## Proteome of human PANC-1 pancreatic carcinoma cells infected with unarmed, IL-15-armed or IL-2-armed oncolytic vaccinia virus

PANC-1 pancreatic ductal adenocarcinoma cells were either mock-infected or infected for 24 h at a multiplicity of 0.1 with one of three oncolytic vaccinia viruses. vvDD is a tumour-targeting, double-deleted vaccinia strain lacking the viral thymidine kinase and growth factor genes, so it replicates preferentially in dividing tumour cells. vvDD-IL2 and vvDD-IL15 carry genes for the cytokines interleukin-2 or interleukin-15, which activate natural killer cells. Whole-cell proteins, both human and viral, were quantified together.

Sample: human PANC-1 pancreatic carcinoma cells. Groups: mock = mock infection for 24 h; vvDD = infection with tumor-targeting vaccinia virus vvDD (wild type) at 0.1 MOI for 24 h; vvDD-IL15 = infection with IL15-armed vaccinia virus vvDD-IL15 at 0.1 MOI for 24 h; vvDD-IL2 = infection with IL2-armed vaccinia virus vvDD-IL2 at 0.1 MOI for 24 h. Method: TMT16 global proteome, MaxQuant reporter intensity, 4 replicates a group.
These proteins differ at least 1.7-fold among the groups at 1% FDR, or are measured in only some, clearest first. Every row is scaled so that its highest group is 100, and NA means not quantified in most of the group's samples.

OPG132 (Virion morphogenesis protein OPG132) [P29192] from Vaccinia virus: mock = NA, vvDD = 31, vvDD-IL15 = 100, vvDD-IL2 = 52; OPG079 (Protein OPG079) [P12923] from Vaccinia virus: mock = NA, vvDD = 44, vvDD-IL15 = 100, vvDD-IL2 = 70; OPG131 (DNA-directed RNA polymerase 19 kDa subunit) [P68611] from Vaccinia virus: mock = NA, vvDD = 44, vvDD-IL15 = 100, vvDD-IL2 = 61; IFIT1 (Antiviral innate immune response effector IFIT1) [P09914]: mock = 100, vvDD = 43, vvDD-IL15 = 40, vvDD-IL2 = 40; OPG192 (Protein OPG192) [P68444] from Vaccinia virus: mock = NA, vvDD = 34, vvDD-IL15 = 100, vvDD-IL2 = 57; OPG103 (DNA-directed RNA polymerase 22 kDa subunit) [P68609] from Vaccinia virus: mock = NA, vvDD = 36, vvDD-IL15 = 100, vvDD-IL2 = 56; OPG022 (Interleukin-18-binding protein) [P17357] from Vaccinia virus: mock = NA, vvDD = 43, vvDD-IL15 = 100, vvDD-IL2 = 60; OPG031 (Protein C4) [P17370] from Vaccinia virus: mock = NA, vvDD = 45, vvDD-IL15 = 100, vvDD-IL2 = 55; OPG044 (Protein K7) [P68466] from Vaccinia virus: mock = NA, vvDD = 40, vvDD-IL15 = 100, vvDD-IL2 = 48; OPG112 (Late protein OPG112) [P08586] from Vaccinia virus: mock = NA, vvDD = 49, vvDD-IL15 = 100, vvDD-IL2 = 65; OPG075 (Glutaredoxin-1) [P68692] from Vaccinia virus: mock = NA, vvDD = 49, vvDD-IL15 = 100, vvDD-IL2 = 83; OPG035 (Protein OPG035) [P17361] from Vaccinia virus: mock = NA, vvDD = 52, vvDD-IL15 = 100, vvDD-IL2 = 71; OPG048 (Ribonucleoside-diphosphate reductase small chain) [P11158] from Vaccinia virus: mock = NA, vvDD = 49, vvDD-IL15 = 100, vvDD-IL2 = 66; IFIT5 (Interferon-induced protein with tetratricopeptide repeats 5) [Q13325]: mock = 100, vvDD = 49, vvDD-IL15 = 42, vvDD-IL2 = 41; MAST3 (Microtubule-associated serine/threonine-protein kinase 3) [O60307]: mock = 100, vvDD = 38, vvDD-IL15 = 40, vvDD-IL2 = 36; OPG30 (Protein OPG030) [P17367] from Vaccinia virus: mock = NA, vvDD = 51, vvDD-IL15 = 100, vvDD-IL2 = 62; OPG093 (Late transcription factor 1) [P68613] from Vaccinia virus: mock = NA, vvDD = 47, vvDD-IL15 = 100, vvDD-IL2 = 54; OPG027 (Interferon antagonist OPG027) [P68600] from Vaccinia virus: mock = NA, vvDD = 54, vvDD-IL15 = 100, vvDD-IL2 = 74; IFIT2 (Interferon-induced protein with tetratricopeptide repeats 2) [P09913]: mock = 100, vvDD = 57, vvDD-IL15 = 45, vvDD-IL2 = 49; OPG156 (DNA-directed RNA polymerase 35 kDa subunit) [P24757] from Vaccinia virus: mock = NA, vvDD = 54, vvDD-IL15 = 100, vvDD-IL2 = 73.
OPG176 (Protein OPG176) [P26672] from Vaccinia virus: mock = NA, vvDD = 49, vvDD-IL15 = 100, vvDD-IL2 = 67; OPG038 (Early protein OPG038) [Q80HY2] from Vaccinia virus: mock = NA, vvDD = 42, vvDD-IL15 = 100, vvDD-IL2 = 65; VACWR199 (Ankyrin repeat protein B19) [Q01222] from Vaccinia virus: mock = NA, vvDD = 49, vvDD-IL15 = 100, vvDD-IL2 = 66; RPL26 (Large ribosomal subunit protein uL24) [P61254]: mock = 27, vvDD = 100, vvDD-IL15 = 29, vvDD-IL2 = 56; OPG125 (Scaffold protein OPG125) [P68440] from Vaccinia virus: mock = NA, vvDD = 45, vvDD-IL15 = 96, vvDD-IL2 = 100; OPG089 (Putative nuclease OPG089) [Q80HX0] from Vaccinia virus: mock = NA, vvDD = 58, vvDD-IL15 = 100, vvDD-IL2 = 84; OPG054 (Serine/threonine-protein kinase 2) [Q89121] from Vaccinia virus: mock = NA, vvDD = 46, vvDD-IL15 = 100, vvDD-IL2 = 83; OPG036 (Protein OPG036) [P14357] from Vaccinia virus: mock = NA, vvDD = 55, vvDD-IL15 = 100, vvDD-IL2 = 72; OPG166 (Protein OPG166) [P24763] from Vaccinia virus: mock = NA, vvDD = 53, vvDD-IL15 = 100, vvDD-IL2 = 83; SUMO2 (Small ubiquitin-related modifier 2) [P61956]: mock = 23, vvDD = 100, vvDD-IL15 = 30, vvDD-IL2 = 60; OPG108 (Envelope protein OPG108) [P07240] from Vaccinia virus: mock = NA, vvDD = 56, vvDD-IL15 = 100, vvDD-IL2 = 87; CNBP (CCHC-type zinc finger nucleic acid binding protein) [P62633]: mock = 100, vvDD = 29, vvDD-IL15 = 30, vvDD-IL2 = 18; OPG115 (Core protein OPG115) [P04302] from Vaccinia virus: mock = NA, vvDD = 52, vvDD-IL15 = 100, vvDD-IL2 = 71; TERT (Telomerase reverse transcriptase) [O14746]: mock = 100, vvDD = 36, vvDD-IL15 = 100, vvDD-IL2 = 64; EPB41L5 (Band 4.1-like protein 5) [Q9HCM4]: mock = 100, vvDD = 64, vvDD-IL15 = 53, vvDD-IL2 = 56; OPG057 (Envelope phospholipase OPG057) [P04021] from Vaccinia virus: mock = NA, vvDD = 53, vvDD-IL15 = 100, vvDD-IL2 = 89; OPG042 (Virion nicking-joining enzyme) [P18377] from Vaccinia virus: mock = NA, vvDD = 57, vvDD-IL15 = 100, vvDD-IL2 = 88; ZFP36L1 (mRNA decay activator protein ZFP36L1) [Q07352]: mock = 100, vvDD = 81, vvDD-IL15 = 38, vvDD-IL2 = 57; EPHA2 (Ephrin type-A receptor 2) [P29317]: mock = 100, vvDD = 52, vvDD-IL15 = 56, vvDD-IL2 = 49; H2BC26 (Histone H2B type 3-B) [Q8N257]: mock = 22, vvDD = 100, vvDD-IL15 = 22, vvDD-IL2 = 41.
PHF19 (PHD finger protein 19) [Q5T6S3]: mock = 26, vvDD = 100, vvDD-IL15 = 30, vvDD-IL2 = 66; INVS (Inversin) [Q9Y283]: mock = 54, vvDD = 89, vvDD-IL15 = 100, vvDD-IL2 = 94; OPG201 (Interleukin-1-binding protein) [P25212] from Vaccinia virus: mock = NA, vvDD = 55, vvDD-IL15 = 100, vvDD-IL2 = 80; PDIA4 (Protein disulfide-isomerase A4) [P13667]: mock = 25, vvDD = 100, vvDD-IL15 = 22, vvDD-IL2 = 59; ATP5MF (ATP synthase F(0) complex subunit f, mitochondrial) [P56134]: mock = 30, vvDD = 100, vvDD-IL15 = 35, vvDD-IL2 = 70; OPG099 (Entry-fusion complex associated protein OPG095) [P07612] from Vaccinia virus: mock = NA, vvDD = 53, vvDD-IL15 = 100, vvDD-IL2 = 84; RPL26L1 (Ribosomal protein uL24-like) [Q9UNX3]: mock = 44, vvDD = 100, vvDD-IL15 = 44, vvDD-IL2 = 65; PRDX5 (Peroxiredoxin-5, mitochondrial) [P30044]: mock = 29, vvDD = 100, vvDD-IL15 = 33, vvDD-IL2 = 57; PMFBP1 (Polyamine-modulated factor 1-binding protein 1) [Q8TBY8]: mock = 100, vvDD = 28, vvDD-IL15 = 95, vvDD-IL2 = 56; DNAH17 (Dynein axonemal heavy chain 17) [Q9UFH2]: mock = 81, vvDD = 30, vvDD-IL15 = 100, vvDD-IL2 = 35; EPHB2 (Ephrin type-B receptor 2) [P29323]: mock = 100, vvDD = 52, vvDD-IL15 = 57, vvDD-IL2 = 52; APEX2 (DNA-(apurinic or apyrimidinic site) endonuclease 2) [Q9UBZ4]: mock = 100, vvDD = 85, vvDD-IL15 = 64, vvDD-IL2 = 54; ACTC1/ACTG2/ACTA1/… (Actin, alpha cardiac muscle 1) [P68032]: mock = 33, vvDD = 100, vvDD-IL15 = 39, vvDD-IL2 = 71; EWSR1 (RNA-binding protein EWS) [Q01844]: mock = 100, vvDD = 45, vvDD-IL15 = 58, vvDD-IL2 = 35; CD44 (CD44 antigen) [P16070]: mock = 39, vvDD = 100, vvDD-IL15 = 36, vvDD-IL2 = 57; RNF4 (E3 ubiquitin-protein ligase RNF4) [P78317]: mock = 100, vvDD = 58, vvDD-IL15 = 53, vvDD-IL2 = 39; LIPG (Endothelial lipase) [Q9Y5X9]: mock = 100, vvDD = 51, vvDD-IL15 = 52, vvDD-IL2 = 54; RAB11B (Ras-related protein Rab-11B) [Q15907]: mock = 100, vvDD = 39, vvDD-IL15 = 93, vvDD-IL2 = 52; DAGLA (Diacylglycerol lipase-alpha) [Q9Y4D2]: mock = 100, vvDD = 41, vvDD-IL15 = 91, vvDD-IL2 = 83; TNC (Tenascin) [P24821]: mock = 48, vvDD = 100, vvDD-IL15 = 78, vvDD-IL2 = 94.
KIFAP3 (Kinesin-associated protein 3) [Q92845]: mock = 100, vvDD = 43, vvDD-IL15 = 79, vvDD-IL2 = 49; CD81 (CD81 antigen) [P60033]: mock = 100, vvDD = 37, vvDD-IL15 = 74, vvDD-IL2 = 50; RPS19 (Small ribosomal subunit protein eS19) [P39019]: mock = 37, vvDD = 100, vvDD-IL15 = 40, vvDD-IL2 = 43; FNTA (Protein farnesyltransferase/geranylgeranyltransferase type-1 subunit alpha) [P49354]: mock = 100, vvDD = 37, vvDD-IL15 = 90, vvDD-IL2 = 61; AFDN (Afadin) [P55196]: mock = 100, vvDD = 39, vvDD-IL15 = 93, vvDD-IL2 = 62; POLR2K (DNA-directed RNA polymerases I, II, and III subunit RPABC4) [P53803]: mock = 100, vvDD = 46, vvDD-IL15 = 60, vvDD-IL2 = 43; DDX17 (Probable ATP-dependent RNA helicase DDX17) [Q92841]: mock = 44, vvDD = 100, vvDD-IL15 = 46, vvDD-IL2 = 68; TMED1 (Transmembrane emp24 domain-containing protein 1) [Q13445]: mock = 95, vvDD = 47, vvDD-IL15 = 100, vvDD-IL2 = 67; GPD1L (Glycerol-3-phosphate dehydrogenase 1-like protein) [Q8N335]: mock = 40, vvDD = 100, vvDD-IL15 = 41, vvDD-IL2 = 73; COX7A2 (Cytochrome c oxidase subunit 7A2, mitochondrial) [P14406]: mock = 40, vvDD = 100, vvDD-IL15 = 39, vvDD-IL2 = 73; PTMS (Parathymosin) [P20962]: mock = 49, vvDD = 100, vvDD-IL15 = 46, vvDD-IL2 = 63; UBE2D4 (Ubiquitin-conjugating enzyme E2 D4) [Q9Y2X8]: mock = 41, vvDD = 100, vvDD-IL15 = 40, vvDD-IL2 = 59; SMIM11 (Small integral membrane protein 11) [P58511]: mock = 38, vvDD = 100, vvDD-IL15 = 38, vvDD-IL2 = 69; PITPNB (Phosphatidylinositol transfer protein beta isoform) [P48739]: mock = 57, vvDD = 75, vvDD-IL15 = 100, vvDD-IL2 = 92; GRK6 (G protein-coupled receptor kinase 6) [P43250]: mock = 57, vvDD = 100, vvDD-IL15 = 51, vvDD-IL2 = 81; CRABP2 (Cellular retinoic acid-binding protein 2) [P29373]: mock = 100, vvDD = 54, vvDD-IL15 = 81, vvDD-IL2 = 64; RPS7 (Small ribosomal subunit protein eS7) [P62081]: mock = 45, vvDD = 100, vvDD-IL15 = 47, vvDD-IL2 = 75; SMARCA1 (SWI/SNF-related matrix-associated actin-dependent regulator of chromatin subfamily A member 1) [P28370]: mock = 100, vvDD = 42, vvDD-IL15 = 81, vvDD-IL2 = 57; SLC25A35 (Solute carrier family 25 member 35) [Q3KQZ1]: mock = 100, vvDD = 41, vvDD-IL15 = 88, vvDD-IL2 = 73; ANXA6 (Annexin A6) [P08133]: mock = 75, vvDD = 45, vvDD-IL15 = 100, vvDD-IL2 = 54.
CLDN4 (Claudin-4) [O14493]: mock = 100, vvDD = 48, vvDD-IL15 = 70, vvDD-IL2 = 63; ARL2 (ADP-ribosylation factor-like protein 2) [P36404]: mock = 100, vvDD = 48, vvDD-IL15 = 90, vvDD-IL2 = 65; CDC27 (Cell division cycle protein 27 homolog) [P30260]: mock = 92, vvDD = 45, vvDD-IL15 = 100, vvDD-IL2 = 67; ARF1/ARF3 (ADP-ribosylation factor 1) [P84077]: mock = 94, vvDD = 50, vvDD-IL15 = 100, vvDD-IL2 = 70; AP2S1 (AP-2 complex subunit sigma) [P53680]: mock = 100, vvDD = 50, vvDD-IL15 = 89, vvDD-IL2 = 72; HMGN1 (Non-histone chromosomal protein HMG-14) [P05114]: mock = 45, vvDD = 100, vvDD-IL15 = 51, vvDD-IL2 = 79; BOLA3 (BolA-like protein 3) [Q53S33]: mock = 99, vvDD = 44, vvDD-IL15 = 100, vvDD-IL2 = 66; PGRMC1 (Membrane-associated progesterone receptor component 1) [O00264]: mock = 48, vvDD = 100, vvDD-IL15 = 52, vvDD-IL2 = 74; RNF20 (E3 ubiquitin-protein ligase BRE1A) [Q5VTR2]: mock = 51, vvDD = 100, vvDD-IL15 = 53, vvDD-IL2 = 51; GOLT1B (Vesicle transport protein GOT1B) [Q9Y3E0]: mock = 47, vvDD = 100, vvDD-IL15 = 51, vvDD-IL2 = 78; RACK1 (Small ribosomal subunit protein RACK1) [P63244]: mock = 100, vvDD = 47, vvDD-IL15 = 95, vvDD-IL2 = 55; CYFIP2 (Cytoplasmic FMR1-interacting protein 2) [Q96F07]: mock = 100, vvDD = 52, vvDD-IL15 = 88, vvDD-IL2 = 59; MRPL10 (Large ribosomal subunit protein uL10m) [Q7Z7H8]: mock = 100, vvDD = 50, vvDD-IL15 = 95, vvDD-IL2 = 66; PCDHGC3/PCDHGA7/PCDHGC5/… (Protocadherin gamma-C3) [Q9UN70]: mock = 100, vvDD = 85, vvDD-IL15 = 57, vvDD-IL2 = 68; IFIT3 (Interferon-induced protein with tetratricopeptide repeats 3) [O14879]: mock = 100, vvDD = 87, vvDD-IL15 = 57, vvDD-IL2 = 71; DCAF15 (DDB1- and CUL4-associated factor 15) [Q66K64]: mock = 100, vvDD = 97, vvDD-IL15 = 85, vvDD-IL2 = 55; SS18L2 (SS18-like protein 2) [Q9UHA2]: mock = 46, vvDD = 100, vvDD-IL15 = 49, vvDD-IL2 = 70; RPL17 (Large ribosomal subunit protein uL22) [P18621]: mock = 51, vvDD = 100, vvDD-IL15 = 53, vvDD-IL2 = 67; NDUFA9 (NADH dehydrogenase [ubiquinone] 1 alpha subcomplex subunit 9, mitochondrial) [Q16795]: mock = 100, vvDD = 46, vvDD-IL15 = 93, vvDD-IL2 = 77; GFAP (Glial fibrillary acidic protein) [K7EPI4]: mock = 85, vvDD = 52, vvDD-IL15 = 100, vvDD-IL2 = 69.
MED28 (Mediator of RNA polymerase II transcription subunit 28) [Q9H204]: mock = 51, vvDD = 100, vvDD-IL15 = 53, vvDD-IL2 = 83; MKKS (Alternative protein MKKS) [Q9HB66]: mock = 46, vvDD = 100, vvDD-IL15 = 48, vvDD-IL2 = 74; RARA (Retinoic acid receptor alpha) [P10276]: mock = 100, vvDD = 69, vvDD-IL15 = 64, vvDD-IL2 = 56; TRIQK (Triple QxxK/R motif-containing protein) [Q629K1]: mock = 52, vvDD = 100, vvDD-IL15 = 51, vvDD-IL2 = 80; SREBF1 (Sterol regulatory element-binding protein 1) [P36956]: mock = 100, vvDD = 66, vvDD-IL15 = 53, vvDD-IL2 = 60; MT2A/MT1X/MT1G (Metallothionein-2) [P02795]: mock = 100, vvDD = 54, vvDD-IL15 = 71, vvDD-IL2 = 46; CAPNS1 (Calpain small subunit 1) [P04632]: mock = 100, vvDD = 55, vvDD-IL15 = 91, vvDD-IL2 = 64; GPANK1 (G patch domain and ankyrin repeat-containing protein 1) [O95872]: mock = 100, vvDD = 54, vvDD-IL15 = 74, vvDD-IL2 = 62; C18orf32 (UPF0729 protein C18orf32) [Q8TCD1]: mock = 57, vvDD = 100, vvDD-IL15 = 55, vvDD-IL2 = 88; MFGE8 (Lactadherin) [Q08431]: mock = 100, vvDD = 56, vvDD-IL15 = 75, vvDD-IL2 = 58; ECI1 (Enoyl-CoA delta isomerase 1, mitochondrial) [P42126]: mock = 48, vvDD = 100, vvDD-IL15 = 48, vvDD-IL2 = 65; PNPLA2 (Patatin-like phospholipase domain-containing protein 2) [Q96AD5]: mock = 100, vvDD = 67, vvDD-IL15 = 62, vvDD-IL2 = 56; NRIP1 (Nuclear receptor-interacting protein 1) [P48552]: mock = 100, vvDD = 63, vvDD-IL15 = 62, vvDD-IL2 = 54; GNA12 (Guanine nucleotide-binding protein subunit alpha-12) [Q03113]: mock = 100, vvDD = 54, vvDD-IL15 = 78, vvDD-IL2 = 62; SDHD (Succinate dehydrogenase [ubiquinone] cytochrome b small subunit, mitochondrial) [O14521]: mock = 98, vvDD = 54, vvDD-IL15 = 100, vvDD-IL2 = 83; FIBP (Acidic fibroblast growth factor intracellular-binding protein) [O43427]: mock = 100, vvDD = 55, vvDD-IL15 = 82, vvDD-IL2 = 66; ENTPD6 (Ectonucleoside triphosphate diphosphohydrolase 6) [O75354]: mock = 100, vvDD = 49, vvDD-IL15 = 84, vvDD-IL2 = 65; BLVRB (Flavin reductase (NADPH)) [P30043]: mock = 100, vvDD = 51, vvDD-IL15 = 92, vvDD-IL2 = 65; SPARC (SPARC) [P09486]: mock = 100, vvDD = 87, vvDD-IL15 = 51, vvDD-IL2 = 62; TIMP1 (Metalloproteinase inhibitor 1) [P01033]: mock = 100, vvDD = 50, vvDD-IL15 = 59, vvDD-IL2 = 54.
ASCC1 (Activating signal cointegrator 1 complex subunit 1) [Q8N9N2]: mock = 100, vvDD = 49, vvDD-IL15 = 92, vvDD-IL2 = 65; ABCB4 (Phosphatidylcholine translocator ABCB4) [P21439]: mock = 98, vvDD = 52, vvDD-IL15 = 100, vvDD-IL2 = 72; NOLC1 (Nucleolar and coiled-body phosphoprotein 1) [Q14978]: mock = 51, vvDD = 100, vvDD-IL15 = 57, vvDD-IL2 = 71; TOR1AIP1 (Torsin-1A-interacting protein 1) [Q5JTV8]: mock = 53, vvDD = 100, vvDD-IL15 = 60, vvDD-IL2 = 81; ATP5IF1 (ATPase inhibitor, mitochondrial) [Q9UII2]: mock = 54, vvDD = 100, vvDD-IL15 = 50, vvDD-IL2 = 74; COX7C (Cytochrome c oxidase subunit 7C, mitochondrial) [P15954]: mock = 51, vvDD = 100, vvDD-IL15 = 52, vvDD-IL2 = 78; RPL31 (Large ribosomal subunit protein eL31) [P62899]: mock = 49, vvDD = 100, vvDD-IL15 = 52, vvDD-IL2 = 54; CHRAC1 (Chromatin accessibility complex protein 1) [Q9NRG0]: mock = 55, vvDD = 100, vvDD-IL15 = 63, vvDD-IL2 = 89; BCL6 (B-cell lymphoma 6 protein) [P41182]: mock = 100, vvDD = 78, vvDD-IL15 = 51, vvDD-IL2 = 65; B3GNT9 (UDP-GlcNAc:betaGal beta-1,3-N-acetylglucosaminyltransferase 9) [Q6UX72]: mock = 100, vvDD = 53, vvDD-IL15 = 75, vvDD-IL2 = 71; SNX24 (Sorting nexin-24) [Q9Y343]: mock = 97, vvDD = 56, vvDD-IL15 = 100, vvDD-IL2 = 77; MTG2 (Mitochondrial ribosome-associated GTPase 2) [Q9H4K7]: mock = 100, vvDD = 58, vvDD-IL15 = 86, vvDD-IL2 = 74; PRNP (Major prion protein) [P04156]: mock = 100, vvDD = 57, vvDD-IL15 = 86, vvDD-IL2 = 72; MTHFD2L (Bifunctional methylenetetrahydrofolate dehydrogenase/cyclohydrolase 2, mitochondrial) [Q9H903]: mock = 100, vvDD = 56, vvDD-IL15 = 98, vvDD-IL2 = 75; BAG2 (BAG family molecular chaperone regulator 2) [O95816]: mock = 100, vvDD = 51, vvDD-IL15 = 98, vvDD-IL2 = 69; STX5 (Syntaxin-5) [Q13190]: mock = 100, vvDD = 54, vvDD-IL15 = 89, vvDD-IL2 = 72; RAD50 (DNA repair protein RAD50) [Q92878]: mock = 100, vvDD = 54, vvDD-IL15 = 96, vvDD-IL2 = 79; RIMBP3/RIMBP3B/RIMBP3C (RIMS-binding protein 3A) [Q9UFD9]: mock = 100, vvDD = 52, vvDD-IL15 = 94, vvDD-IL2 = 76; RPL19 (Large ribosomal subunit protein eL19) [P84098]: mock = 52, vvDD = 100, vvDD-IL15 = 54, vvDD-IL2 = 63; UBTD2 (Ubiquitin domain-containing protein 2) [Q8WUN7]: mock = 55, vvDD = 100, vvDD-IL15 = 54, vvDD-IL2 = 83.
GLIS2 (Zinc finger protein GLIS2) [Q9BZE0]: mock = 100, vvDD = 83, vvDD-IL15 = 50, vvDD-IL2 = 60; KLF6 (Krueppel-like factor 6) [Q99612]: mock = 100, vvDD = 74, vvDD-IL15 = 57, vvDD-IL2 = 61; PRPS1 (Ribose-phosphate pyrophosphokinase 1) [P60891]: mock = 100, vvDD = 53, vvDD-IL15 = 95, vvDD-IL2 = 59; TOMM7 (Mitochondrial import receptor subunit TOM7 homolog) [Q9P0U1]: mock = 55, vvDD = 100, vvDD-IL15 = 60, vvDD-IL2 = 85; IPO7 (Importin-7) [O95373]: mock = 93, vvDD = 55, vvDD-IL15 = 100, vvDD-IL2 = 62; EPB41L4B (Band 4.1-like protein 4B) [Q9H329]: mock = 100, vvDD = 70, vvDD-IL15 = 53, vvDD-IL2 = 54; ARF5 (ADP-ribosylation factor 5) [P84085]: mock = 98, vvDD = 54, vvDD-IL15 = 100, vvDD-IL2 = 66; SLC35F3 (Solute carrier family 35 member F3) [Q8IY50]: mock = 100, vvDD = 52, vvDD-IL15 = 82, vvDD-IL2 = 59; DUT (Deoxyuridine 5'-triphosphate nucleotidohydrolase, mitochondrial) [P33316]: mock = 60, vvDD = 100, vvDD-IL15 = 56, vvDD-IL2 = 90; PRPS2 (Ribose-phosphate pyrophosphokinase 2) [P11908]: mock = 100, vvDD = 57, vvDD-IL15 = 100, vvDD-IL2 = 68; MARCKSL1 (MARCKS-related protein) [P49006]: mock = 79, vvDD = 100, vvDD-IL15 = 52, vvDD-IL2 = 78; CAPRIN1 (Caprin-1) [Q14444]: mock = 61, vvDD = 100, vvDD-IL15 = 57, vvDD-IL2 = 70; GATA5 (Transcription factor GATA-5) [Q9BWX5]: mock = 100, vvDD = 53, vvDD-IL15 = 57, vvDD-IL2 = 55; PGRMC2 (Membrane-associated progesterone receptor component 2) [O15173]: mock = 56, vvDD = 100, vvDD-IL15 = 63, vvDD-IL2 = 81; PSMB5 (Proteasome subunit beta type-5) [P28074]: mock = 99, vvDD = 53, vvDD-IL15 = 100, vvDD-IL2 = 64; LRRC59 (Leucine-rich repeat-containing protein 59) [Q96AG4]: mock = 56, vvDD = 100, vvDD-IL15 = 57, vvDD-IL2 = 74; SLC25A40 (Mitochondrial glutathione transporter SLC25A40) [Q8TBP6]: mock = 100, vvDD = 56, vvDD-IL15 = 89, vvDD-IL2 = 79; RNF121/RNF175 (E3 ubiquitin ligase RNF121) [Q9H920]: mock = 100, vvDD = 54, vvDD-IL15 = 87, vvDD-IL2 = 65; ALYREF (Aly/REF export factor) [E9PB61]: mock = 54, vvDD = 100, vvDD-IL15 = 64, vvDD-IL2 = 84; UBE2K (Ubiquitin-conjugating enzyme E2 K) [P61086]: mock = 100, vvDD = 53, vvDD-IL15 = 97, vvDD-IL2 = 68.
TRIP13 (Pachytene checkpoint protein 2 homolog) [Q15645]: mock = 100, vvDD = 57, vvDD-IL15 = 99, vvDD-IL2 = 70; p28 (Truncated p28 protein) [P17366] from Vaccinia virus: mock = NA, vvDD = 58, vvDD-IL15 = 100, vvDD-IL2 = 70; NACA (Nascent polypeptide-associated complex subunit alpha, muscle-specific form) [E9PAV3]: mock = 100, vvDD = 57, vvDD-IL15 = 98, vvDD-IL2 = 59; MDK (Midkine) [P21741]: mock = 100, vvDD = 82, vvDD-IL15 = 57, vvDD-IL2 = 68; FBL (rRNA 2'-O-methyltransferase fibrillarin) [P22087]: mock = 100, vvDD = 57, vvDD-IL15 = 98, vvDD-IL2 = 69; RPL36AL (Ribosomal protein eL42-like) [Q969Q0]: mock = 56, vvDD = 100, vvDD-IL15 = 59, vvDD-IL2 = 70; RNF149 (E3 ubiquitin-protein ligase RNF149) [Q8NC42]: mock = 71, vvDD = 100, vvDD-IL15 = 57, vvDD-IL2 = 69; CKS2 (Cyclin-dependent kinases regulatory subunit 2) [P33552]: mock = 100, vvDD = 57, vvDD-IL15 = 80, vvDD-IL2 = 61; PBK (Lymphokine-activated killer T-cell-originated protein kinase) [Q96KB5]: mock = 87, vvDD = 58, vvDD-IL15 = 100, vvDD-IL2 = 68; ELOF1 (Transcription elongation factor 1 homolog) [P60002]: mock = 100, vvDD = 59, vvDD-IL15 = 80, vvDD-IL2 = 56; FGD4 (FYVE, RhoGEF and PH domain-containing protein 4) [Q96M96]: mock = 60, vvDD = 100, vvDD-IL15 = 57, vvDD-IL2 = 81; VGLL4 (Transcription cofactor vestigial-like protein 4) [Q14135]: mock = 64, vvDD = 100, vvDD-IL15 = 61, vvDD-IL2 = 57; IGF2BP2 (Insulin-like growth factor 2 mRNA-binding protein 2) [Q9Y6M1]: mock = 100, vvDD = 57, vvDD-IL15 = 91, vvDD-IL2 = 67; TPRG1L (Tumor protein p63-regulated gene 1-like protein) [Q5T0D9]: mock = 90, vvDD = 57, vvDD-IL15 = 100, vvDD-IL2 = 65.

Vaccinia proteins were not detected in mock cells. Across the infected groups nearly all reach their highest levels after vvDD-IL15 infection and their lowest after unarmed vvDD, so differences between constructs may partly reflect how far infection has progressed rather than the encoded cytokine. The interferon-induced proteins IFIT1, IFIT2 and IFIT5 are highest in mock cells, which fits vaccinia's known suppression of host innate immune signalling and host protein synthesis.